# Phosphotyrosine sites in human HPAF-II pancreatic cancer xenografts after PORCN inhibition with ETC-159 (8 h and 56 h)

Orthotopic tumours of Wnt-dependent human HPAF-II pancreatic cancer cells in NSG mice were treated with vehicle or with the PORCN inhibitor ETC-159 for 8 or 56 hours. Blocking PORCN stops Wnt ligand secretion and so suppresses canonical Wnt/β-catenin signalling. Tyrosine-phosphorylated peptides were enriched from tumour digests with anti-phosphotyrosine antibodies and quantified label-free, giving a readout of receptor tyrosine kinase and downstream signalling activity.

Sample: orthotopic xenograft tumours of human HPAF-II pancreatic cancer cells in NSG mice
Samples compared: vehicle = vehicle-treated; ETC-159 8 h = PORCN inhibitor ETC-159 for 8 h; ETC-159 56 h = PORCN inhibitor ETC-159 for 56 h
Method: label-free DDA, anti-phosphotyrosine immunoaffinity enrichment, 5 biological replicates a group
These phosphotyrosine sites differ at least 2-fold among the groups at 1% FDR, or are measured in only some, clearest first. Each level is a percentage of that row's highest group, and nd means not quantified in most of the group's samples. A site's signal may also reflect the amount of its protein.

EPHB3 Y600 [P54753] [vehicle = 100, ETC-159 8 h = 97, ETC-159 56 h = 17]
EPHB3 Y754 [P54753] [vehicle = 100, ETC-159 8 h = 63, ETC-159 56 h = 14]
EPHB3 Y792 [P54753] [vehicle = 68, ETC-159 8 h = 100, ETC-159 56 h = 21]
CLDN2 Y194 [P57739] [vehicle = 100, ETC-159 8 h = 99, ETC-159 56 h = 28]
CYSRT1 Y12 [A8MQ03] [vehicle = 33, ETC-159 8 h = 39, ETC-159 56 h = 100]
DOK1 Y398 [Q99704] [vehicle = 23, ETC-159 8 h = 48, ETC-159 56 h = 100]
ERBB2 Y1248 [P04626] [vehicle = 22, ETC-159 8 h = 46, ETC-159 56 h = 100]
ALDOC Y223 [P09972] [vehicle = 100, ETC-159 8 h = 13, ETC-159 56 h = 35]
TBL2 Y319 [Q9Y4P3] [vehicle = 100, ETC-159 8 h = 83, ETC-159 56 h = 29]
EPHB6 Y669 [O15197] [vehicle = 34, ETC-159 8 h = 50, ETC-159 56 h = 100]
PTK6 Y447 [Q13882] [vehicle = 35, ETC-159 8 h = 42, ETC-159 56 h = 100]
DOK1 Y296 [Q99704] [vehicle = 30, ETC-159 8 h = 44, ETC-159 56 h = 100]
GPRC5C Y387 [Q9NQ84] [vehicle = 38, ETC-159 8 h = 78, ETC-159 56 h = 100]
DSC2 Y853 [Q02487] [vehicle = 42, ETC-159 8 h = 59, ETC-159 56 h = 100]
ITGB1 Y783 [P05556] [vehicle = 33, ETC-159 8 h = 73, ETC-159 56 h = 100]
CLDN2 Y198 [P57739] [vehicle = 100, ETC-159 8 h = 98, ETC-159 56 h = 42]
SHB Y444 [Q15464] [vehicle = 99, ETC-159 8 h = 100, ETC-159 56 h = 42]
BAIAP2 Y337 [Q9UQB8] [vehicle = 43, ETC-159 8 h = 62, ETC-159 56 h = 100]
CALM3 Y100 [P0DP25] [vehicle = 43, ETC-159 8 h = 62, ETC-159 56 h = 100]
ARHGAP35 Y1105 [Q9NRY4] [vehicle = 47, ETC-159 8 h = 60, ETC-159 56 h = 100]
PRKCD Y313 [Q05655] [vehicle = 34, ETC-159 8 h = 58, ETC-159 56 h = 100]
FRK Y387 [P42685] [vehicle = 42, ETC-159 8 h = 71, ETC-159 56 h = 100]
PCDH7 Y948 [O60245] [vehicle = 68, ETC-159 8 h = 100, ETC-159 56 h = 40]
LDLR Y845 [P01130] [vehicle = 41, ETC-159 8 h = 58, ETC-159 56 h = 100]
BAIAP2L1 Y163 [Q9UHR4] [vehicle = 35, ETC-159 8 h = nd, ETC-159 56 h = 100]
SHB Y246 [Q15464] [vehicle = 40, ETC-159 8 h = 100, ETC-159 56 h = 92]
EPHA1 Y781 [P21709] [vehicle = 37, ETC-159 8 h = 100, ETC-159 56 h = 86]
EPHA2 Y772 [P29317] [vehicle = 50, ETC-159 8 h = 83, ETC-159 56 h = 100]
PKP3 Y176 [Q9Y446] [vehicle = 39, ETC-159 8 h = 80, ETC-159 56 h = 100]
FGD5 Y1199 [Q6ZNL6] [vehicle = 37, ETC-159 8 h = nd, ETC-159 56 h = 100]
ERBB3 Y1328 [P21860] [vehicle = 38, ETC-159 8 h = 51, ETC-159 56 h = 100]
BAIAP2L1 Y380 [Q9UHR4] [vehicle = 42, ETC-159 8 h = 59, ETC-159 56 h = 100]
PLIN3 Y95 [O60664] [vehicle = 48, ETC-159 8 h = 69, ETC-159 56 h = 100]
ADAM28 Y735 [Q9UKQ2] [vehicle = 43, ETC-159 8 h = 75, ETC-159 56 h = 100]
PTCHD1 Y636 [Q96NR3] [vehicle = 47, ETC-159 8 h = 61, ETC-159 56 h = 100]
KRT19 Y130 [P08727] [vehicle = 43, ETC-159 8 h = 58, ETC-159 56 h = 100]
KRT19 Y131 [P08727] [vehicle = 49, ETC-159 8 h = 60, ETC-159 56 h = 100]
NECTIN3 Y486 [Q9NQS3] [vehicle = 100, ETC-159 8 h = 92, ETC-159 56 h = 48]
EPHA2 Y628 [P29317] [vehicle = 49, ETC-159 8 h = 81, ETC-159 56 h = 100]
SIGIRR Y402 [Q6IA17] [vehicle = 49, ETC-159 8 h = 89, ETC-159 56 h = 100]
PRMT1 Y199 [Q99873] [vehicle = 100, ETC-159 8 h = 48, ETC-159 56 h = 50]
BAIAP2L1 Y293 [Q9UHR4] [vehicle = 47, ETC-159 8 h = 67, ETC-159 56 h = 100]
DSC2 Y823 [Q02487] [vehicle = 46, ETC-159 8 h = 56, ETC-159 56 h = 100]
EPS8 Y252 [Q12929] [vehicle = 48, ETC-159 8 h = 68, ETC-159 56 h = 100]
PKP3 Y390 [Q9Y446] [vehicle = 92, ETC-159 8 h = 100, ETC-159 56 h = 50]
PKP2 Y10 [Q99959] [vehicle = 49, ETC-159 8 h = 90, ETC-159 56 h = 100]
ARHGAP5 Y1091 [Q13017] [vehicle = 50, ETC-159 8 h = 100, ETC-159 56 h = nd]
CSTB Y97 [P04080] [vehicle = 49, ETC-159 8 h = 86, ETC-159 56 h = 100]
ANXA2 Y238 [P07355] [vehicle = 49, ETC-159 8 h = 75, ETC-159 56 h = 100]

Several phosphotyrosine sites rise steadily with time on ETC-159, including EPHA2 Y772, ERBB2 Y1248, EPHB6, PTK6, FRK, DOK1 and ITGB1, which points to broad activation of receptor tyrosine kinase signalling when Wnt is blocked. EPHB3 sites fall sharply by 56 hours, which fits EPHB3 being a known β-catenin/TCF target gene. Mouse host tissue is present in the tumours, and peptides were matched only to human sequences, so some conserved sites may come partly from stroma.